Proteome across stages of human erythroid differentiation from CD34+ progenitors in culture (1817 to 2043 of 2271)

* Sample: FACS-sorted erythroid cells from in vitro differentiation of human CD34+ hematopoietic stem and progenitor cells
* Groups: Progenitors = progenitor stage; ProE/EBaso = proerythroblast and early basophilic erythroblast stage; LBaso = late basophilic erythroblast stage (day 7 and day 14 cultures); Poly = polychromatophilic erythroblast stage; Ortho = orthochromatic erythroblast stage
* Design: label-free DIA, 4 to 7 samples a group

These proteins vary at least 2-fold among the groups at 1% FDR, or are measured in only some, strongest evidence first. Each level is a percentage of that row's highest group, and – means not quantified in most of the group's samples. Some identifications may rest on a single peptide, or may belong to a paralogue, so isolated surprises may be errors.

{"gene": "SECISBP2", "Progenitors": 100, "ProE/EBaso": 53, "LBaso": 39, "Poly": 40, "Ortho": 49}
{"gene": "FASTKD5", "Progenitors": 100, "ProE/EBaso": 94, "LBaso": 84, "Poly": 58, "Ortho": 45}
{"gene": "HMGN3", "Progenitors": 100, "ProE/EBaso": 67, "LBaso": 52, "Poly": 33, "Ortho": 31}
{"gene": "SLC19A1", "Progenitors": 100, "ProE/EBaso": 97, "LBaso": 72, "Poly": 40, "Ortho": "–"}
{"gene": "MAPKAPK3", "Progenitors": 100, "ProE/EBaso": 68, "LBaso": 68, "Poly": 39, "Ortho": 78}
{"gene": "WDCP", "Progenitors": 100, "ProE/EBaso": 53, "LBaso": 26, "Poly": "–", "Ortho": "–"}
{"gene": "LYAR", "Progenitors": 80, "ProE/EBaso": 100, "LBaso": 83, "Poly": 61, "Ortho": 42}
{"gene": "BRIX1", "Progenitors": 92, "ProE/EBaso": 100, "LBaso": 95, "Poly": 69, "Ortho": 49}
{"gene": "PHKG2", "Progenitors": 56, "ProE/EBaso": 45, "LBaso": 49, "Poly": 62, "Ortho": 100}
{"gene": "POLR3H", "Progenitors": 100, "ProE/EBaso": 82, "LBaso": 37, "Poly": 20, "Ortho": "–"}
{"gene": "NOPCHAP1", "Progenitors": 100, "ProE/EBaso": 83, "LBaso": 60, "Poly": 42, "Ortho": "–"}
{"gene": "TDRD3", "Progenitors": 37, "ProE/EBaso": 35, "LBaso": 31, "Poly": 24, "Ortho": 100}
{"gene": "BRD9", "Progenitors": 75, "ProE/EBaso": 79, "LBaso": 100, "Poly": 97, "Ortho": 39}
{"gene": "CHP1", "Progenitors": 100, "ProE/EBaso": 61, "LBaso": 55, "Poly": 43, "Ortho": 37}
{"gene": "PSMB8", "Progenitors": 100, "ProE/EBaso": 37, "LBaso": 41, "Poly": 49, "Ortho": 52}
{"gene": "DDX52", "Progenitors": 84, "ProE/EBaso": 100, "LBaso": 84, "Poly": 56, "Ortho": 45}
{"gene": "CAMLG", "Progenitors": 100, "ProE/EBaso": 65, "LBaso": 78, "Poly": 59, "Ortho": 38}
{"gene": "AP4M1", "Progenitors": 44, "ProE/EBaso": 55, "LBaso": 62, "Poly": 67, "Ortho": 100}
{"gene": "TUFT1", "Progenitors": "–", "ProE/EBaso": "–", "LBaso": "–", "Poly": 26, "Ortho": 100}
{"gene": "ABT1", "Progenitors": 100, "ProE/EBaso": 96, "LBaso": 84, "Poly": 66, "Ortho": 48}
{"gene": "S100A6", "Progenitors": 47, "ProE/EBaso": 97, "LBaso": 100, "Poly": 84, "Ortho": 90}
{"gene": "PALS2", "Progenitors": 100, "ProE/EBaso": 89, "LBaso": 72, "Poly": 55, "Ortho": 45}
{"gene": "PACS1", "Progenitors": 100, "ProE/EBaso": 60, "LBaso": 59, "Poly": 46, "Ortho": 51}
{"gene": "RBIS", "Progenitors": 99, "ProE/EBaso": 100, "LBaso": 76, "Poly": 70, "Ortho": 46}
{"gene": "FOXP1", "Progenitors": 100, "ProE/EBaso": 80, "LBaso": 69, "Poly": 59, "Ortho": 31}
{"gene": "PDK1", "Progenitors": 39, "ProE/EBaso": 51, "LBaso": 50, "Poly": 93, "Ortho": 100}
{"gene": "ZFY", "Progenitors": 45, "ProE/EBaso": 44, "LBaso": 51, "Poly": 77, "Ortho": 100}
{"gene": "TOMM34", "Progenitors": 100, "ProE/EBaso": 71, "LBaso": 72, "Poly": 51, "Ortho": 45}
{"gene": "TMEM35B", "Progenitors": 100, "ProE/EBaso": 53, "LBaso": 46, "Poly": "–", "Ortho": "–"}
{"gene": "TAGLN2", "Progenitors": 100, "ProE/EBaso": 87, "LBaso": 71, "Poly": 60, "Ortho": 48}
{"gene": "PLIN3", "Progenitors": 100, "ProE/EBaso": 81, "LBaso": 58, "Poly": 55, "Ortho": 48}
{"gene": "NAF1", "Progenitors": 26, "ProE/EBaso": 24, "LBaso": 24, "Poly": 32, "Ortho": 100}
{"gene": "UBXN8", "Progenitors": 100, "ProE/EBaso": 100, "LBaso": 75, "Poly": 42, "Ortho": "–"}
{"gene": "ORM2", "Progenitors": 31, "ProE/EBaso": 68, "LBaso": 52, "Poly": 55, "Ortho": 100}
{"gene": "ARPC4", "Progenitors": 100, "ProE/EBaso": 45, "LBaso": 48, "Poly": 51, "Ortho": 62}
{"gene": "RAD17", "Progenitors": 80, "ProE/EBaso": 100, "LBaso": 90, "Poly": 87, "Ortho": 50}
{"gene": "AMDHD2", "Progenitors": 48, "ProE/EBaso": 56, "LBaso": 66, "Poly": 76, "Ortho": 100}
{"gene": "DDHD1", "Progenitors": 47, "ProE/EBaso": 84, "LBaso": 86, "Poly": 94, "Ortho": 100}
{"gene": "SCAND1", "Progenitors": 51, "ProE/EBaso": 46, "LBaso": 42, "Poly": 49, "Ortho": 100}
{"gene": "XPNPEP3", "Progenitors": 92, "ProE/EBaso": 100, "LBaso": 63, "Poly": 66, "Ortho": 33}
{"gene": "DCUN1D1", "Progenitors": 43, "ProE/EBaso": 54, "LBaso": 60, "Poly": 65, "Ortho": 100}
{"gene": "MIEF1", "Progenitors": 100, "ProE/EBaso": 90, "LBaso": 71, "Poly": 59, "Ortho": 46}
{"gene": "PHLPP2", "Progenitors": 31, "ProE/EBaso": 22, "LBaso": 33, "Poly": 47, "Ortho": 100}
{"gene": "TGFBR2", "Progenitors": 100, "ProE/EBaso": 65, "LBaso": 32, "Poly": "–", "Ortho": "–"}
{"gene": "NKRF", "Progenitors": 100, "ProE/EBaso": 81, "LBaso": 67, "Poly": 55, "Ortho": 42}
{"gene": "CNOT6L", "Progenitors": 100, "ProE/EBaso": 80, "LBaso": 90, "Poly": 69, "Ortho": 45}
{"gene": "ERFE", "Progenitors": 33, "ProE/EBaso": 47, "LBaso": 75, "Poly": 100, "Ortho": 53}
{"gene": "PCTP", "Progenitors": 63, "ProE/EBaso": 49, "LBaso": 48, "Poly": 67, "Ortho": 100}
{"gene": "SNX8", "Progenitors": 49, "ProE/EBaso": 77, "LBaso": 81, "Poly": 96, "Ortho": 100}
{"gene": "PLA2G15", "Progenitors": 100, "ProE/EBaso": 48, "LBaso": 44, "Poly": 33, "Ortho": "–"}
{"gene": "LMF2", "Progenitors": 48, "ProE/EBaso": 37, "LBaso": 48, "Poly": 59, "Ortho": 100}
{"gene": "SPATS2", "Progenitors": 100, "ProE/EBaso": 84, "LBaso": 69, "Poly": 39, "Ortho": "–"}
{"gene": "RAB34", "Progenitors": 17, "ProE/EBaso": 28, "LBaso": 84, "Poly": 100, "Ortho": "–"}
{"gene": "UGP2", "Progenitors": 100, "ProE/EBaso": 50, "LBaso": 47, "Poly": 50, "Ortho": 56}
{"gene": "GLRX", "Progenitors": 45, "ProE/EBaso": 99, "LBaso": 100, "Poly": 91, "Ortho": 83}
{"gene": "RCHY1", "Progenitors": 100, "ProE/EBaso": 67, "LBaso": 51, "Poly": 41, "Ortho": "–"}
{"gene": "RAB4B", "Progenitors": 59, "ProE/EBaso": 46, "LBaso": 56, "Poly": 73, "Ortho": 100}
{"gene": "NOSIP", "Progenitors": 95, "ProE/EBaso": 100, "LBaso": 84, "Poly": 57, "Ortho": 48}
{"gene": "CDT1", "Progenitors": 100, "ProE/EBaso": 80, "LBaso": 55, "Poly": 30, "Ortho": "–"}
{"gene": "FHL2", "Progenitors": 100, "ProE/EBaso": 80, "LBaso": 74, "Poly": 66, "Ortho": 41}
{"gene": "C17orf75", "Progenitors": 100, "ProE/EBaso": 71, "LBaso": 65, "Poly": 57, "Ortho": 35}
{"gene": "PYCR1", "Progenitors": 50, "ProE/EBaso": 67, "LBaso": 72, "Poly": 100, "Ortho": 82}
{"gene": "PLSCR4", "Progenitors": "–", "ProE/EBaso": "–", "LBaso": 41, "Poly": 74, "Ortho": 100}
{"gene": "ZFYVE19", "Progenitors": 66, "ProE/EBaso": 37, "LBaso": 42, "Poly": 63, "Ortho": 100}
{"gene": "RAB27A", "Progenitors": 100, "ProE/EBaso": 39, "LBaso": 51, "Poly": 60, "Ortho": 56}
{"gene": "CACUL1", "Progenitors": 88, "ProE/EBaso": 100, "LBaso": 81, "Poly": 43, "Ortho": "–"}
{"gene": "AMFR", "Progenitors": 100, "ProE/EBaso": 97, "LBaso": 100, "Poly": 82, "Ortho": 39}
{"gene": "CD70", "Progenitors": 40, "ProE/EBaso": 100, "LBaso": 95, "Poly": 86, "Ortho": 34}
{"gene": "PARP14", "Progenitors": 83, "ProE/EBaso": 98, "LBaso": 100, "Poly": 80, "Ortho": 49}
{"gene": "GATA2", "Progenitors": 34, "ProE/EBaso": 88, "LBaso": 99, "Poly": 100, "Ortho": 92}
{"gene": "SQSTM1", "Progenitors": 100, "ProE/EBaso": 95, "LBaso": 86, "Poly": 43, "Ortho": 45}
{"gene": "TMEM161A", "Progenitors": 100, "ProE/EBaso": 88, "LBaso": 49, "Poly": 35, "Ortho": "–"}
{"gene": "WDR41", "Progenitors": 91, "ProE/EBaso": 100, "LBaso": 97, "Poly": 49, "Ortho": "–"}
{"gene": "DICER1", "Progenitors": 100, "ProE/EBaso": 81, "LBaso": 66, "Poly": 48, "Ortho": "–"}
{"gene": "DOCK5", "Progenitors": 16, "ProE/EBaso": 45, "LBaso": 47, "Poly": 100, "Ortho": "–"}
{"gene": "NIPAL4", "Progenitors": 100, "ProE/EBaso": 48, "LBaso": 54, "Poly": 65, "Ortho": 84}
{"gene": "MOB3B", "Progenitors": 32, "ProE/EBaso": 100, "LBaso": 98, "Poly": 69, "Ortho": "–"}
{"gene": "CDC25C", "Progenitors": 57, "ProE/EBaso": 85, "LBaso": 100, "Poly": 72, "Ortho": 34}
{"gene": "GNPNAT1", "Progenitors": 100, "ProE/EBaso": 71, "LBaso": 55, "Poly": 47, "Ortho": 27}
{"gene": "PUS7L", "Progenitors": 93, "ProE/EBaso": 100, "LBaso": 84, "Poly": 38, "Ortho": "–"}
{"gene": "CCDC82", "Progenitors": 95, "ProE/EBaso": 94, "LBaso": 88, "Poly": 100, "Ortho": 45}
{"gene": "NQO1", "Progenitors": 100, "ProE/EBaso": 42, "LBaso": 42, "Poly": "–", "Ortho": "–"}
{"gene": "XIAP", "Progenitors": 91, "ProE/EBaso": 100, "LBaso": 77, "Poly": 68, "Ortho": 27}
{"gene": "BROX", "Progenitors": 28, "ProE/EBaso": 34, "LBaso": 42, "Poly": 61, "Ortho": 100}
{"gene": "GAA", "Progenitors": 100, "ProE/EBaso": 57, "LBaso": 51, "Poly": 80, "Ortho": 23}
{"gene": "YTHDF1", "Progenitors": 100, "ProE/EBaso": 94, "LBaso": 86, "Poly": 64, "Ortho": 28}
{"gene": "MRPL24", "Progenitors": 95, "ProE/EBaso": 100, "LBaso": 89, "Poly": 71, "Ortho": 46}
{"gene": "DNAJC3", "Progenitors": 48, "ProE/EBaso": 38, "LBaso": 43, "Poly": 65, "Ortho": 100}
{"gene": "TMEM201", "Progenitors": 100, "ProE/EBaso": 88, "LBaso": 71, "Poly": 51, "Ortho": 48}
{"gene": "DDX51", "Progenitors": 91, "ProE/EBaso": 100, "LBaso": 96, "Poly": 72, "Ortho": 46}
{"gene": "ARHGAP18", "Progenitors": 100, "ProE/EBaso": 78, "LBaso": 68, "Poly": 68, "Ortho": 48}
{"gene": "YJU2", "Progenitors": 94, "ProE/EBaso": 100, "LBaso": 96, "Poly": 69, "Ortho": 49}
{"gene": "MRPS18C", "Progenitors": 100, "ProE/EBaso": 87, "LBaso": 81, "Poly": 63, "Ortho": 38}
{"gene": "RAPGEF2", "Progenitors": 46, "ProE/EBaso": 42, "LBaso": 48, "Poly": 57, "Ortho": 100}
{"gene": "CRACD", "Progenitors": 56, "ProE/EBaso": 91, "LBaso": 100, "Poly": 82, "Ortho": 47}
{"gene": "MGAT1", "Progenitors": 100, "ProE/EBaso": 80, "LBaso": 78, "Poly": 46, "Ortho": "–"}
{"gene": "DNMT3B", "Progenitors": 100, "ProE/EBaso": 39, "LBaso": "–", "Poly": "–", "Ortho": "–"}
{"gene": "SPNS1", "Progenitors": 40, "ProE/EBaso": 63, "LBaso": 33, "Poly": 59, "Ortho": 100}
{"gene": "DDX25", "Progenitors": 100, "ProE/EBaso": 91, "LBaso": 89, "Poly": 73, "Ortho": 47}
{"gene": "hCG_1984214", "Progenitors": 100, "ProE/EBaso": 95, "LBaso": 70, "Poly": 47, "Ortho": 38}
{"gene": "TCEAL3", "Progenitors": 100, "ProE/EBaso": 47, "LBaso": 32, "Poly": 29, "Ortho": "–"}
{"gene": "HPS3", "Progenitors": 72, "ProE/EBaso": 100, "LBaso": 66, "Poly": 42, "Ortho": "–"}
{"gene": "ZMYM2", "Progenitors": 100, "ProE/EBaso": 95, "LBaso": 75, "Poly": 59, "Ortho": 44}
{"gene": "LSS", "Progenitors": 100, "ProE/EBaso": 88, "LBaso": 71, "Poly": 50, "Ortho": 49}
{"gene": "GTPBP8", "Progenitors": 100, "ProE/EBaso": 98, "LBaso": 70, "Poly": 40, "Ortho": "–"}
{"gene": "COMMD7", "Progenitors": 100, "ProE/EBaso": 75, "LBaso": 69, "Poly": 45, "Ortho": 45}
{"gene": "ABHD17B", "Progenitors": 100, "ProE/EBaso": 71, "LBaso": 50, "Poly": 43, "Ortho": "–"}
{"gene": "MAP1LC3B2/MAP1LC3B", "Progenitors": 48, "ProE/EBaso": 76, "LBaso": 68, "Poly": 56, "Ortho": 100}
{"gene": "ALG5", "Progenitors": 65, "ProE/EBaso": 38, "LBaso": 47, "Poly": 100, "Ortho": 29}
{"gene": "HEMK2", "Progenitors": 65, "ProE/EBaso": 35, "LBaso": 46, "Poly": 61, "Ortho": 100}
{"gene": "PRR14", "Progenitors": 48, "ProE/EBaso": 69, "LBaso": 81, "Poly": 100, "Ortho": 74}
{"gene": "GTF2E2", "Progenitors": 100, "ProE/EBaso": 88, "LBaso": 72, "Poly": 57, "Ortho": 43}
{"gene": "CNIH4", "Progenitors": 48, "ProE/EBaso": 44, "LBaso": 53, "Poly": 70, "Ortho": 100}
{"gene": "ATG14", "Progenitors": 36, "ProE/EBaso": 40, "LBaso": "–", "Poly": "–", "Ortho": 100}
{"gene": "PRCP", "Progenitors": 100, "ProE/EBaso": 58, "LBaso": 46, "Poly": 47, "Ortho": 54}
{"gene": "FDX2", "Progenitors": 43, "ProE/EBaso": 42, "LBaso": 60, "Poly": 68, "Ortho": 100}
{"gene": "COMMD3-BMI1", "Progenitors": 100, "ProE/EBaso": 100, "LBaso": 88, "Poly": 67, "Ortho": 41}
{"gene": "PSMC3IP", "Progenitors": 60, "ProE/EBaso": 97, "LBaso": 81, "Poly": 100, "Ortho": 37}
{"gene": "UGCG", "Progenitors": 41, "ProE/EBaso": 100, "LBaso": 75, "Poly": 37, "Ortho": "–"}
{"gene": "PLEKHO2", "Progenitors": 100, "ProE/EBaso": 33, "LBaso": "–", "Poly": "–", "Ortho": "–"}
{"gene": "ITFG2", "Progenitors": 94, "ProE/EBaso": 100, "LBaso": 85, "Poly": 63, "Ortho": 47}
{"gene": "PNPLA2", "Progenitors": 31, "ProE/EBaso": 42, "LBaso": 32, "Poly": 48, "Ortho": 100}
{"gene": "RETSAT", "Progenitors": 100, "ProE/EBaso": 85, "LBaso": 68, "Poly": 36, "Ortho": "–"}
{"gene": "CDK7", "Progenitors": 91, "ProE/EBaso": 100, "LBaso": 91, "Poly": 67, "Ortho": 49}
{"gene": "AP1G2", "Progenitors": 100, "ProE/EBaso": 51, "LBaso": 45, "Poly": 32, "Ortho": "–"}
{"gene": "CTSA", "Progenitors": 100, "ProE/EBaso": 90, "LBaso": 67, "Poly": 56, "Ortho": 48}
{"gene": "LIMD1", "Progenitors": 100, "ProE/EBaso": 80, "LBaso": 68, "Poly": 49, "Ortho": "–"}
{"gene": "HMGXB4", "Progenitors": 49, "ProE/EBaso": 59, "LBaso": 56, "Poly": 82, "Ortho": 100}
{"gene": "SYTL4", "Progenitors": 82, "ProE/EBaso": 49, "LBaso": 64, "Poly": 100, "Ortho": 74}
{"gene": "AAMP", "Progenitors": 100, "ProE/EBaso": 90, "LBaso": 77, "Poly": 47, "Ortho": 48}
{"gene": "C14orf119", "Progenitors": 100, "ProE/EBaso": 83, "LBaso": 74, "Poly": 34, "Ortho": "–"}
{"gene": "ETHE1", "Progenitors": 100, "ProE/EBaso": 46, "LBaso": 27, "Poly": 29, "Ortho": 25}
{"gene": "GALK2", "Progenitors": 100, "ProE/EBaso": 88, "LBaso": 72, "Poly": 50, "Ortho": 70}
{"gene": "MTCH1", "Progenitors": 38, "ProE/EBaso": 47, "LBaso": 41, "Poly": 87, "Ortho": 100}
{"gene": "PRR12", "Progenitors": 100, "ProE/EBaso": 62, "LBaso": 37, "Poly": 27, "Ortho": "–"}
{"gene": "POLR3A", "Progenitors": 100, "ProE/EBaso": 92, "LBaso": 89, "Poly": 74, "Ortho": 46}
{"gene": "KIF18A", "Progenitors": 31, "ProE/EBaso": 50, "LBaso": 97, "Poly": 100, "Ortho": "–"}
{"gene": "CRELD2", "Progenitors": 100, "ProE/EBaso": 62, "LBaso": 52, "Poly": 44, "Ortho": 59}
{"gene": "ZC4H2", "Progenitors": 36, "ProE/EBaso": 40, "LBaso": 50, "Poly": 55, "Ortho": 100}
{"gene": "SLC6A19", "Progenitors": 38, "ProE/EBaso": 36, "LBaso": 31, "Poly": 47, "Ortho": 100}
{"gene": "NUDT3", "Progenitors": 100, "ProE/EBaso": 79, "LBaso": 68, "Poly": 66, "Ortho": 40}
{"gene": "TFRC", "Progenitors": 45, "ProE/EBaso": 88, "LBaso": 100, "Poly": 89, "Ortho": 93}
{"gene": "MCFD2", "Progenitors": 100, "ProE/EBaso": 80, "LBaso": 61, "Poly": 51, "Ortho": 40}
{"gene": "COX18", "Progenitors": 87, "ProE/EBaso": 100, "LBaso": 99, "Poly": 77, "Ortho": 49}
{"gene": "HDAC4", "Progenitors": 87, "ProE/EBaso": 100, "LBaso": 91, "Poly": 92, "Ortho": 48}
{"gene": "FASN", "Progenitors": 100, "ProE/EBaso": 91, "LBaso": 98, "Poly": 38, "Ortho": 40}
{"gene": "MDM1", "Progenitors": 42, "ProE/EBaso": 49, "LBaso": 60, "Poly": 96, "Ortho": 100}
{"gene": "MED8", "Progenitors": 41, "ProE/EBaso": 45, "LBaso": 57, "Poly": 55, "Ortho": 100}
{"gene": "KCNH2", "Progenitors": 51, "ProE/EBaso": 90, "LBaso": 100, "Poly": 41, "Ortho": "–"}
{"gene": "MRPS25", "Progenitors": 100, "ProE/EBaso": 96, "LBaso": 65, "Poly": 46, "Ortho": 81}
{"gene": "TRIM65", "Progenitors": 100, "ProE/EBaso": 66, "LBaso": 56, "Poly": 46, "Ortho": "–"}
{"gene": "DAP", "Progenitors": 37, "ProE/EBaso": 32, "LBaso": 27, "Poly": 65, "Ortho": 100}
{"gene": "CBX2", "Progenitors": 100, "ProE/EBaso": 100, "LBaso": 75, "Poly": 44, "Ortho": "–"}
{"gene": "TCF12", "Progenitors": 90, "ProE/EBaso": 98, "LBaso": 100, "Poly": 94, "Ortho": 49}
{"gene": "PEX13", "Progenitors": 45, "ProE/EBaso": 49, "LBaso": 52, "Poly": 100, "Ortho": "–"}
{"gene": "DPF2", "Progenitors": 68, "ProE/EBaso": 100, "LBaso": 90, "Poly": 71, "Ortho": 43}
{"gene": "LPXN", "Progenitors": 100, "ProE/EBaso": "–", "LBaso": 27, "Poly": "–", "Ortho": "–"}
{"gene": "CDCA3", "Progenitors": 36, "ProE/EBaso": 66, "LBaso": 76, "Poly": 100, "Ortho": 79}
{"gene": "GNPTAB", "Progenitors": 100, "ProE/EBaso": 94, "LBaso": 59, "Poly": 29, "Ortho": "–"}
{"gene": "DOK3", "Progenitors": 92, "ProE/EBaso": 97, "LBaso": 100, "Poly": 74, "Ortho": 45}
{"gene": "AHCYL2", "Progenitors": 100, "ProE/EBaso": 73, "LBaso": 61, "Poly": 55, "Ortho": 47}
{"gene": "FBXO6", "Progenitors": 48, "ProE/EBaso": 95, "LBaso": 100, "Poly": 54, "Ortho": "–"}
{"gene": "INPP1", "Progenitors": 100, "ProE/EBaso": 39, "LBaso": "–", "Poly": "–", "Ortho": "–"}
{"gene": "ARHGAP25", "Progenitors": 100, "ProE/EBaso": 30, "LBaso": "–", "Poly": "–", "Ortho": "–"}
{"gene": "FAM234B", "Progenitors": 43, "ProE/EBaso": 67, "LBaso": 72, "Poly": 69, "Ortho": 100}
{"gene": "TXNDC11", "Progenitors": 100, "ProE/EBaso": 51, "LBaso": 51, "Poly": 40, "Ortho": "–"}
{"gene": "BET1L", "Progenitors": 98, "ProE/EBaso": 100, "LBaso": 83, "Poly": 35, "Ortho": "–"}
{"gene": "DLGAP4", "Progenitors": 100, "ProE/EBaso": 64, "LBaso": 48, "Poly": 59, "Ortho": "–"}
{"gene": "RAP2A", "Progenitors": 44, "ProE/EBaso": 54, "LBaso": 71, "Poly": 100, "Ortho": "–"}
{"gene": "MT-ND2", "Progenitors": 100, "ProE/EBaso": 92, "LBaso": 85, "Poly": 59, "Ortho": 46}
{"gene": "CABP4", "Progenitors": 49, "ProE/EBaso": 57, "LBaso": 67, "Poly": 100, "Ortho": "–"}
{"gene": "MAN2A2", "Progenitors": 90, "ProE/EBaso": 100, "LBaso": 91, "Poly": 67, "Ortho": 43}
{"gene": "TMEM245", "Progenitors": 37, "ProE/EBaso": 49, "LBaso": 58, "Poly": 75, "Ortho": 100}
{"gene": "GPT", "Progenitors": 56, "ProE/EBaso": 100, "LBaso": 88, "Poly": 95, "Ortho": 40}
{"gene": "GALE", "Progenitors": 100, "ProE/EBaso": 74, "LBaso": 56, "Poly": 44, "Ortho": 46}
{"gene": "EGLN1", "Progenitors": 44, "ProE/EBaso": 69, "LBaso": 71, "Poly": 91, "Ortho": 100}
{"gene": "ING5", "Progenitors": 46, "ProE/EBaso": 86, "LBaso": 100, "Poly": 53, "Ortho": 37}
{"gene": "HLA-A", "Progenitors": 100, "ProE/EBaso": 48, "LBaso": 56, "Poly": 50, "Ortho": 70}
{"gene": "ACTMAP", "Progenitors": 80, "ProE/EBaso": 75, "LBaso": 74, "Poly": 100, "Ortho": 40}
{"gene": "CEP85", "Progenitors": 79, "ProE/EBaso": 92, "LBaso": 100, "Poly": 74, "Ortho": 48}
{"gene": "FBXO7", "Progenitors": 39, "ProE/EBaso": 49, "LBaso": 44, "Poly": 57, "Ortho": 100}
{"gene": "ABHD4", "Progenitors": 52, "ProE/EBaso": 55, "LBaso": 53, "Poly": 45, "Ortho": 100}
{"gene": "CXorf38", "Progenitors": 100, "ProE/EBaso": 92, "LBaso": 95, "Poly": 24, "Ortho": "–"}
{"gene": "LAMTOR5", "Progenitors": 44, "ProE/EBaso": 49, "LBaso": 46, "Poly": 60, "Ortho": 100}
{"gene": "ARFIP2", "Progenitors": 93, "ProE/EBaso": 100, "LBaso": 94, "Poly": 74, "Ortho": 48}
{"gene": "PSPH", "Progenitors": 100, "ProE/EBaso": 80, "LBaso": 68, "Poly": 49, "Ortho": 49}
{"gene": "DEPDC1B", "Progenitors": 50, "ProE/EBaso": 78, "LBaso": 90, "Poly": 100, "Ortho": 38}
{"gene": "FOXJ3", "Progenitors": 82, "ProE/EBaso": 100, "LBaso": 76, "Poly": 74, "Ortho": 29}
{"gene": "COMMD1", "Progenitors": 74, "ProE/EBaso": 100, "LBaso": 80, "Poly": 72, "Ortho": 50}
{"gene": "GINM1", "Progenitors": 73, "ProE/EBaso": 100, "LBaso": 88, "Poly": 37, "Ortho": "–"}
{"gene": "POLG2", "Progenitors": 32, "ProE/EBaso": 37, "LBaso": 55, "Poly": 52, "Ortho": 100}
{"gene": "PGGT1B", "Progenitors": 100, "ProE/EBaso": 87, "LBaso": 78, "Poly": 54, "Ortho": 47}
{"gene": "CRIPT", "Progenitors": 40, "ProE/EBaso": 43, "LBaso": 43, "Poly": 60, "Ortho": 100}
{"gene": "RLIM", "Progenitors": 100, "ProE/EBaso": 87, "LBaso": 63, "Poly": 46, "Ortho": "–"}
{"gene": "MKNK1", "Progenitors": 100, "ProE/EBaso": 98, "LBaso": 88, "Poly": 70, "Ortho": 37}
{"gene": "GPAT4", "Progenitors": 81, "ProE/EBaso": 84, "LBaso": 100, "Poly": 68, "Ortho": 36}
{"gene": "ADARB1", "Progenitors": 100, "ProE/EBaso": 57, "LBaso": 30, "Poly": "–", "Ortho": "–"}
{"gene": "SORBS1", "Progenitors": 31, "ProE/EBaso": 30, "LBaso": 36, "Poly": 80, "Ortho": 100}
{"gene": "RALGAPA2", "Progenitors": 100, "ProE/EBaso": 37, "LBaso": "–", "Poly": "–", "Ortho": "–"}
{"gene": "SEPTIN1", "Progenitors": 47, "ProE/EBaso": 100, "LBaso": 94, "Poly": 96, "Ortho": 97}
{"gene": "GSTM3", "Progenitors": 92, "ProE/EBaso": 100, "LBaso": 55, "Poly": 57, "Ortho": 44}
{"gene": "CEP120", "Progenitors": 32, "ProE/EBaso": 39, "LBaso": 63, "Poly": 62, "Ortho": 100}
{"gene": "CDK19", "Progenitors": 100, "ProE/EBaso": 90, "LBaso": 77, "Poly": 68, "Ortho": 48}
{"gene": "SLC44A2", "Progenitors": 50, "ProE/EBaso": 70, "LBaso": 81, "Poly": 100, "Ortho": 39}
{"gene": "ASB6", "Progenitors": 76, "ProE/EBaso": 42, "LBaso": 100, "Poly": 17, "Ortho": "–"}
{"gene": "RABAC1", "Progenitors": 100, "ProE/EBaso": 72, "LBaso": 59, "Poly": 43, "Ortho": "–"}
{"gene": "POLR2D", "Progenitors": 41, "ProE/EBaso": 39, "LBaso": 61, "Poly": 95, "Ortho": 100}
{"gene": "PLEKHB2", "Progenitors": 80, "ProE/EBaso": 100, "LBaso": 85, "Poly": 41, "Ortho": "–"}
{"gene": "ENO2", "Progenitors": 49, "ProE/EBaso": 49, "LBaso": 49, "Poly": 76, "Ortho": 100}
{"gene": "SLC12A6", "Progenitors": 100, "ProE/EBaso": 98, "LBaso": 71, "Poly": 56, "Ortho": 45}
{"gene": "POLL", "Progenitors": 30, "ProE/EBaso": 42, "LBaso": 47, "Poly": 45, "Ortho": 100}
{"gene": "FOCAD", "Progenitors": 100, "ProE/EBaso": 73, "LBaso": 76, "Poly": 59, "Ortho": 48}
{"gene": "C3", "Progenitors": 38, "ProE/EBaso": 46, "LBaso": 50, "Poly": 57, "Ortho": 100}
{"gene": "CHST14", "Progenitors": 100, "ProE/EBaso": 48, "LBaso": 36, "Poly": "–", "Ortho": "–"}
{"gene": "NUDT9", "Progenitors": 100, "ProE/EBaso": 95, "LBaso": 88, "Poly": 72, "Ortho": 46}
{"gene": "CFB", "Progenitors": 31, "ProE/EBaso": 55, "LBaso": 52, "Poly": 49, "Ortho": 100}
{"gene": "HACD1", "Progenitors": 100, "ProE/EBaso": 68, "LBaso": 51, "Poly": 36, "Ortho": "–"}
{"gene": "PMS1", "Progenitors": 100, "ProE/EBaso": 98, "LBaso": 80, "Poly": 42, "Ortho": "–"}
{"gene": "ELL2", "Progenitors": 45, "ProE/EBaso": 75, "LBaso": 100, "Poly": 95, "Ortho": 83}
{"gene": "DAG1", "Progenitors": 100, "ProE/EBaso": 96, "LBaso": 72, "Poly": 37, "Ortho": "–"}
{"gene": "MED22", "Progenitors": 45, "ProE/EBaso": 49, "LBaso": 50, "Poly": 52, "Ortho": 100}
{"gene": "JAZF1", "Progenitors": 32, "ProE/EBaso": 59, "LBaso": 75, "Poly": 100, "Ortho": "–"}
{"gene": "ARAF", "Progenitors": 60, "ProE/EBaso": 48, "LBaso": 58, "Poly": 57, "Ortho": 100}
{"gene": "OSBPL1A", "Progenitors": 100, "ProE/EBaso": 71, "LBaso": 48, "Poly": 36, "Ortho": "–"}
{"gene": "UBE2D1/UBE2D4", "Progenitors": 100, "ProE/EBaso": 60, "LBaso": 34, "Poly": 28, "Ortho": "–"}
{"gene": "GMEB2", "Progenitors": 48, "ProE/EBaso": 52, "LBaso": 56, "Poly": 79, "Ortho": 100}
{"gene": "CCDC97", "Progenitors": 100, "ProE/EBaso": 94, "LBaso": 85, "Poly": 64, "Ortho": 49}